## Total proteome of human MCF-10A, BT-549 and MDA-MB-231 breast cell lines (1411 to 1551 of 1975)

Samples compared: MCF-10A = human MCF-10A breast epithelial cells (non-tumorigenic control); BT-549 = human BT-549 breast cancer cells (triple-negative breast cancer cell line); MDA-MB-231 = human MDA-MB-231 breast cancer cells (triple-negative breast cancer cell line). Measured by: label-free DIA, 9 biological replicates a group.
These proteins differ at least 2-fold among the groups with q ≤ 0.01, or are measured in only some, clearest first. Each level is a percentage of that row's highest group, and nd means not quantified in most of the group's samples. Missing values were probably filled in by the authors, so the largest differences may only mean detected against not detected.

SLAIN motif-containing protein 2 (SLAIN2): MCF-10A = 32, BT-549 = 68, MDA-MB-231 = 100; Syncoilin (SYNC): MCF-10A = 42, BT-549 = 100, MDA-MB-231 = 24; Eukaryotic translation initiation factor 3 subunit J (EIF3J): MCF-10A = 100, BT-549 = 68, MDA-MB-231 = 47; Cytochrome c oxidase subunit 7C, mitochondrial (COX7C): MCF-10A = 100, BT-549 = 81, MDA-MB-231 = 38; Sorting nexin-12 (SNX12): MCF-10A = 41, BT-549 = 100, MDA-MB-231 = 94; Cytochrome c oxidase subunit 5A, mitochondrial (COX5A): MCF-10A = 100, BT-549 = 62, MDA-MB-231 = 49; Transcription elongation factor SPT5 (SUPT5H): MCF-10A = 37, BT-549 = 100, MDA-MB-231 = 58; Alpha-parvin (PARVA): MCF-10A = 50, BT-549 = 19, MDA-MB-231 = 100; Carnitine O-palmitoyltransferase 1, liver isoform (CPT1A): MCF-10A = 100, BT-549 = 65, MDA-MB-231 = 48; Dolichyl-diphosphooligosaccharide--protein glycosyltransferase 48 kDa subunit (DDOST): MCF-10A = 96, BT-549 = 100, MDA-MB-231 = 49; Prostaglandin E synthase 2 (PTGES2): MCF-10A = 100, BT-549 = 61, MDA-MB-231 = 43; TRIO and F-actin-binding protein (TRIOBP): MCF-10A = 26, BT-549 = 100, MDA-MB-231 = 83; Peroxisomal membrane protein PEX14 (PEX14): MCF-10A = 17, BT-549 = 95, MDA-MB-231 = 100; Coatomer subunit gamma-2 (COPG2): MCF-10A = 43, BT-549 = 39, MDA-MB-231 = 100; Mitochondrial carnitine/acylcarnitine carrier protein (SLC25A20): MCF-10A = 100, BT-549 = 88, MDA-MB-231 = 30; RNA cytosine C(5)-methyltransferase NSUN2 (NSUN2): MCF-10A = 48, BT-549 = 100, MDA-MB-231 = 51; Cartilage-associated protein (CRTAP): MCF-10A = 40, BT-549 = 100, MDA-MB-231 = 51; Non-histone chromosomal protein HMG-17 (HMGN2): MCF-10A = 46, BT-549 = 92, MDA-MB-231 = 100; ADP/ATP translocase 3 (SLC25A6): MCF-10A = 100, BT-549 = 48, MDA-MB-231 = 84.
Bifunctional 3'-phosphoadenosine 5'-phosphosulfate synthase 1 (PAPSS1): MCF-10A = 79, BT-549 = 41, MDA-MB-231 = 100; (E3-independent) E2 ubiquitin-conjugating enzyme (UBE2O): MCF-10A = 29, BT-549 = 31, MDA-MB-231 = 100; Segment polarity protein dishevelled homolog DVL-2 (DVL2): MCF-10A = 33, BT-549 = 100, MDA-MB-231 = 82; Golgin subfamily A member 5 (GOLGA5): MCF-10A = 27, BT-549 = 100, MDA-MB-231 = 79; Flap endonuclease 1 (FEN1): MCF-10A = 50, BT-549 = 66, MDA-MB-231 = 100; Serine/threonine-protein phosphatase 2A activator (PTPA): MCF-10A = 46, BT-549 = 100, MDA-MB-231 = 69; E3 ubiquitin-protein ligase XIAP (XIAP): MCF-10A = 11, BT-549 = 10, MDA-MB-231 = 100; NAD(P)H-hydrate epimerase (NAXE): MCF-10A = 100, BT-549 = 55, MDA-MB-231 = 43; Glutaredoxin-1 (GLRX): MCF-10A = 26, BT-549 = 25, MDA-MB-231 = 100; Sperm-associated antigen 5 (SPAG5): MCF-10A = 32, BT-549 = 26, MDA-MB-231 = 100; MKI67 FHA domain-interacting nucleolar phosphoprotein (NIFK): MCF-10A = 100, BT-549 = 43, MDA-MB-231 = 43; Leucine-rich repeat-containing protein 47 (LRRC47): MCF-10A = 59, BT-549 = 100, MDA-MB-231 = 49; ATP-dependent RNA helicase DDX54 (DDX54): MCF-10A = 100, BT-549 = 40, MDA-MB-231 = 45; Protein HGH1 homolog (HGH1): MCF-10A = 52, BT-549 = 100, MDA-MB-231 = 33; Sorting nexin-3 (SNX3): MCF-10A = 48, BT-549 = 100, MDA-MB-231 = 63; FK506-binding protein 15 (FKBP15): MCF-10A = 77, BT-549 = 100, MDA-MB-231 = 32; Insulin-like growth factor 2 mRNA-binding protein 2 (IGF2BP2): MCF-10A = 100, BT-549 = 76, MDA-MB-231 = 46; Histone H2B type 2-E (H2BC21): MCF-10A = 100, BT-549 = 43, MDA-MB-231 = 46; ER membrane protein complex subunit 6 (EMC6): MCF-10A = 67, BT-549 = 100, MDA-MB-231 = 31.
Large ribosomal subunit protein uL30m (MRPL30): MCF-10A = 100, BT-549 = 24, MDA-MB-231 = 29; Cation-dependent mannose-6-phosphate receptor (M6PR): MCF-10A = 33, BT-549 = 100, MDA-MB-231 = 38; Nucleophosmin (NPM1): MCF-10A = 100, BT-549 = 51, MDA-MB-231 = 44; Protein DPCD (DPCD): MCF-10A = 33, BT-549 = 100, MDA-MB-231 = 28; DnaJ homolog subfamily B member 11 (DNAJB11): MCF-10A = 90, BT-549 = 100, MDA-MB-231 = 46; Transmembrane protein 33 (TMEM33): MCF-10A = 100, BT-549 = 45, MDA-MB-231 = 75; Large ribosomal subunit protein uL23m (MRPL23): MCF-10A = 100, BT-549 = 53, MDA-MB-231 = 43; Nuclear factor of activated T-cells, cytoplasmic 2 (NFATC2): MCF-10A = 36, BT-549 = 25, MDA-MB-231 = 100; Gephyrin (GPHN): MCF-10A = 100, BT-549 = 51, MDA-MB-231 = 31; Large ribosomal subunit protein mL40 (MRPL40): MCF-10A = 100, BT-549 = 26, MDA-MB-231 = 26; Serine/threonine-protein kinase N1 (PKN1): MCF-10A = 34, BT-549 = 26, MDA-MB-231 = 100; Microtubule-associated protein 1S (MAP1S): MCF-10A = 29, BT-549 = 45, MDA-MB-231 = 100; Translation initiation factor eIF2B subunit delta (EIF2B4): MCF-10A = 63, BT-549 = 39, MDA-MB-231 = 100; Transcription factor Jun (JUN): MCF-10A = 19, BT-549 = 100, MDA-MB-231 = 100; Endoplasmic reticulum mannosyl-oligosaccharide 1,2-alpha-mannosidase (MAN1B1): MCF-10A = 24, BT-549 = 100, MDA-MB-231 = 23; Metaxin-1 (MTX1): MCF-10A = 100, BT-549 = 33, MDA-MB-231 = 47; Flavin reductase (NADPH) (BLVRB): MCF-10A = 61, BT-549 = 41, MDA-MB-231 = 100; Ribosomal biogenesis protein LAS1L (LAS1L): MCF-10A = 100, BT-549 = 67, MDA-MB-231 = 32; Coronin-1A (CORO1A): MCF-10A = 24, BT-549 = 100, MDA-MB-231 = 24.
Pre-mRNA-splicing factor ATP-dependent RNA helicase DHX16 (DHX16): MCF-10A = 21, BT-549 = 38, MDA-MB-231 = 100; RNA-binding protein 34 (RBM34): MCF-10A = 100, BT-549 = 44, MDA-MB-231 = 39; Histone-binding protein RBBP7 (RBBP7): MCF-10A = 46, BT-549 = 47, MDA-MB-231 = 100; THO complex subunit 2 (THOC2): MCF-10A = 26, BT-549 = 100, MDA-MB-231 = 51; Mitotic spindle assembly checkpoint protein MAD2A (MAD2L1): MCF-10A = 38, BT-549 = 49, MDA-MB-231 = 100; Disco-interacting protein 2 homolog B (DIP2B): MCF-10A = 30, BT-549 = 100, MDA-MB-231 = 49; Tropomyosin alpha-1 chain (TPM1): MCF-10A = 43, BT-549 = 100, MDA-MB-231 = 46; Gem-associated protein 5 (GEMIN5): MCF-10A = 100, BT-549 = 95, MDA-MB-231 = 45; Bifunctional polynucleotide phosphatase/kinase (PNKP): MCF-10A = 32, BT-549 = 43, MDA-MB-231 = 100; Ubiquitin carboxyl-terminal hydrolase isozyme L5 (UCHL5): MCF-10A = 100, BT-549 = 77, MDA-MB-231 = 48; Very long chain fatty acid elongase 5 (ELOVL5): MCF-10A = 18, BT-549 = 100, MDA-MB-231 = 41; Elongation factor-like GTPase 1 (EFL1): MCF-10A = 100, BT-549 = 23, MDA-MB-231 = 43; Acyl-CoA-binding domain-containing protein 5 (ACBD5): MCF-10A = 13, BT-549 = 10, MDA-MB-231 = 100; Large ribosomal subunit protein bL17m (MRPL17): MCF-10A = 100, BT-549 = 37, MDA-MB-231 = 43; Rab GTPase-activating protein 1 (RABGAP1): MCF-10A = 29, BT-549 = 100, MDA-MB-231 = 73; RNA-binding protein 47 (RBM47): MCF-10A = 40, BT-549 = 26, MDA-MB-231 = 100; HBS1-like protein (HBS1L): MCF-10A = 55, BT-549 = 100, MDA-MB-231 = 29; Optineurin (OPTN): MCF-10A = 23, BT-549 = 89, MDA-MB-231 = 100; NADH dehydrogenase [ubiquinone] 1 alpha subcomplex assembly factor 4 (NDUFAF4): MCF-10A = 100, BT-549 = 48, MDA-MB-231 = 21.
Condensin complex subunit 2 (NCAPH): MCF-10A = 42, BT-549 = 51, MDA-MB-231 = 100; Lysine-specific demethylase 3B (KDM3B): MCF-10A = 33, BT-549 = 100, MDA-MB-231 = 67; Exonuclease 3'-5' domain-containing protein 2 (EXD2): MCF-10A = 100, BT-549 = 31, MDA-MB-231 = 18; DBIRD complex subunit ZNF326 (ZNF326): MCF-10A = 24, BT-549 = 100, MDA-MB-231 = 48; V-type proton ATPase 116 kDa subunit a 1 (ATP6V0A1): MCF-10A = 100, BT-549 = 68, MDA-MB-231 = 34; Proteasome assembly chaperone 2 (PSMG2): MCF-10A = 44, BT-549 = 65, MDA-MB-231 = 100; Transcriptional activator protein Pur-alpha (PURA): MCF-10A = 100, BT-549 = 45, MDA-MB-231 = 55; Nuclear ubiquitous casein and cyclin-dependent kinase substrate 1 (NUCKS1): MCF-10A = 100, BT-549 = 48, MDA-MB-231 = 52; Isopentenyl-diphosphate Delta-isomerase 1 (IDI1): MCF-10A = 100, BT-549 = 41, MDA-MB-231 = 52; Epidermal growth factor receptor kinase substrate 8 (EPS8): MCF-10A = 30, BT-549 = 100, MDA-MB-231 = 45; Transcription and mRNA export factor ENY2 (ENY2): MCF-10A = 14, BT-549 = 87, MDA-MB-231 = 100; Aflatoxin B1 aldehyde reductase member 2 (AKR7A2): MCF-10A = 66, BT-549 = 47, MDA-MB-231 = 100; Inactive tyrosine-protein kinase transmembrane receptor ROR1 (ROR1): MCF-10A = 34, BT-549 = 22, MDA-MB-231 = 100; Kelch-like ECH-associated protein 1 (KEAP1): MCF-10A = 27, BT-549 = 100, MDA-MB-231 = 60; Pyruvate dehydrogenase protein X component, mitochondrial (PDHX): MCF-10A = 100, BT-549 = 24, MDA-MB-231 = 37; Secretory carrier-associated membrane protein 1 (SCAMP1): MCF-10A = 42, BT-549 = 100, MDA-MB-231 = 38; Utrophin (UTRN): MCF-10A = 19, BT-549 = 100, MDA-MB-231 = 39; Large ribosomal subunit protein mL64 (GADD45GIP1): MCF-10A = 100, BT-549 = 35, MDA-MB-231 = 39; Regulation of nuclear pre-mRNA domain-containing protein 1B (RPRD1B): MCF-10A = 45, BT-549 = 69, MDA-MB-231 = 100.
Queuosine 5'-phosphate N-glycosylase/hydrolase (QNG1): MCF-10A = 19, BT-549 = 34, MDA-MB-231 = 100; DNA-directed RNA polymerase I subunit RPA49 (POLR1E): MCF-10A = 85, BT-549 = 100, MDA-MB-231 = 42; SPRY domain-containing protein 4 (SPRYD4): MCF-10A = 100, BT-549 = 37, MDA-MB-231 = 18; Ubiquitin-conjugating enzyme E2 Z (UBE2Z): MCF-10A = 49, BT-549 = 52, MDA-MB-231 = 100; Nonsense-mediated mRNA decay factor SMG9 (SMG9): MCF-10A = 57, BT-549 = 28, MDA-MB-231 = 100; Cytochrome c oxidase subunit 6C (COX6C): MCF-10A = 100, BT-549 = 78, MDA-MB-231 = 47; Septin-8 (SEPTIN8): MCF-10A = 100, BT-549 = 44, MDA-MB-231 = 53; Tyrosine-protein phosphatase non-receptor type substrate 1 (SIRPA): MCF-10A = 9, BT-549 = 100, MDA-MB-231 = 8; Protein jagunal homolog 1 (JAGN1): MCF-10A = 100, BT-549 = 61, MDA-MB-231 = 39; E3 ubiquitin-protein ligase ZNF598 (ZNF598): MCF-10A = 100, BT-549 = 39, MDA-MB-231 = 41; Acyl-coenzyme A thioesterase 13 (ACOT13): MCF-10A = 99, BT-549 = 100, MDA-MB-231 = 37; Glutaryl-CoA dehydrogenase, mitochondrial (GCDH): MCF-10A = 100, BT-549 = 53, MDA-MB-231 = 24; Pyruvate dehydrogenase phosphatase regulatory subunit, mitochondrial (PDPR): MCF-10A = 100, BT-549 = 30, MDA-MB-231 = 26; Lysosomal acid glucosylceramidase (GBA1): MCF-10A = 40, BT-549 = 100, MDA-MB-231 = 44; SURP and G-patch domain-containing protein 2 (SUGP2): MCF-10A = 19, BT-549 = 100, MDA-MB-231 = 39; Glucose 1,6-bisphosphate synthase (PGM2L1): MCF-10A = 32, BT-549 = 100, MDA-MB-231 = 68; Heterogeneous nuclear ribonucleoprotein H2 (HNRNPH2): MCF-10A = 45, BT-549 = 100, MDA-MB-231 = 91; Inositol monophosphatase 1 (IMPA1): MCF-10A = 43, BT-549 = 74, MDA-MB-231 = 100; Translation machinery-associated protein 7 (TMA7): MCF-10A = 44, BT-549 = 72, MDA-MB-231 = 100.
NADH dehydrogenase [ubiquinone] 1 alpha subcomplex assembly factor 2 (NDUFAF2): MCF-10A = 100, BT-549 = 55, MDA-MB-231 = 49; Cell division cycle protein 27 homolog (CDC27): MCF-10A = 13, BT-549 = 9, MDA-MB-231 = 100; SUMO-activating enzyme subunit 2 (UBA2): MCF-10A = 91, BT-549 = 100, MDA-MB-231 = 50; Ras-related protein Rab-8B (RAB8B): MCF-10A = 34, BT-549 = 23, MDA-MB-231 = 100; Ubiquitin/ISG15-conjugating enzyme E2 L6 (UBE2L6): MCF-10A = 9, BT-549 = 34, MDA-MB-231 = 100; Transcriptional repressor protein YY1 (YY1): MCF-10A = 65, BT-549 = 31, MDA-MB-231 = 100; Afadin (AFDN): MCF-10A = 83, BT-549 = 39, MDA-MB-231 = 100; 17S U2 SnRNP complex component HTATSF1 (HTATSF1): MCF-10A = 39, BT-549 = 100, MDA-MB-231 = 90; Heme-binding protein 2 (HEBP2): MCF-10A = 74, BT-549 = 100, MDA-MB-231 = 49; tRNA N6-adenosine threonylcarbamoyltransferase (OSGEP): MCF-10A = 43, BT-549 = 100, MDA-MB-231 = 89; Myosin phosphatase Rho-interacting protein (MPRIP): MCF-10A = 49, BT-549 = 30, MDA-MB-231 = 100; Transmembrane protein 205 (TMEM205): MCF-10A = 100, BT-549 = 51, MDA-MB-231 = 47; Hepatocyte growth factor-regulated tyrosine kinase substrate (HGS): MCF-10A = 31, BT-549 = 57, MDA-MB-231 = 100; Sentrin-specific protease 3 (SENP3): MCF-10A = 34, BT-549 = 100, MDA-MB-231 = 65; Cytoplasmic dynein 1 light intermediate chain 1 (DYNC1LI1): MCF-10A = 38, BT-549 = 89, MDA-MB-231 = 100; Tubulin-specific chaperone D (TBCD): MCF-10A = 44, BT-549 = 90, MDA-MB-231 = 100; Mannose-1-phosphate guanylyltransferase regulatory subunit alpha (GMPPA): MCF-10A = 24, BT-549 = 100, MDA-MB-231 = 67; Zinc phosphodiesterase ELAC protein 2 (ELAC2): MCF-10A = 41, BT-549 = 100, MDA-MB-231 = 47; DNA (cytosine-5)-methyltransferase 1 (DNMT1): MCF-10A = 27, BT-549 = 56, MDA-MB-231 = 100.
Kinesin-like protein KIF1C (KIF1C): MCF-10A = 40, BT-549 = 100, MDA-MB-231 = 42; AH receptor-interacting protein (AIP): MCF-10A = 36, BT-549 = 55, MDA-MB-231 = 100; Sepiapterin reductase (SPR): MCF-10A = 98, BT-549 = 39, MDA-MB-231 = 100; Proteasome subunit beta type-8 (PSMB8): MCF-10A = 63, BT-549 = 42, MDA-MB-231 = 100; Cohesin subunit SA-2 (STAG2): MCF-10A = 24, BT-549 = 100, MDA-MB-231 = 55; Ribosome maturation protein SBDS (SBDS): MCF-10A = 67, BT-549 = 48, MDA-MB-231 = 100; Cystathionine gamma-lyase (CTH): MCF-10A = 43, BT-549 = 26, MDA-MB-231 = 100; Stromal interaction molecule 1 (STIM1): MCF-10A = 46, BT-549 = 14, MDA-MB-231 = 100.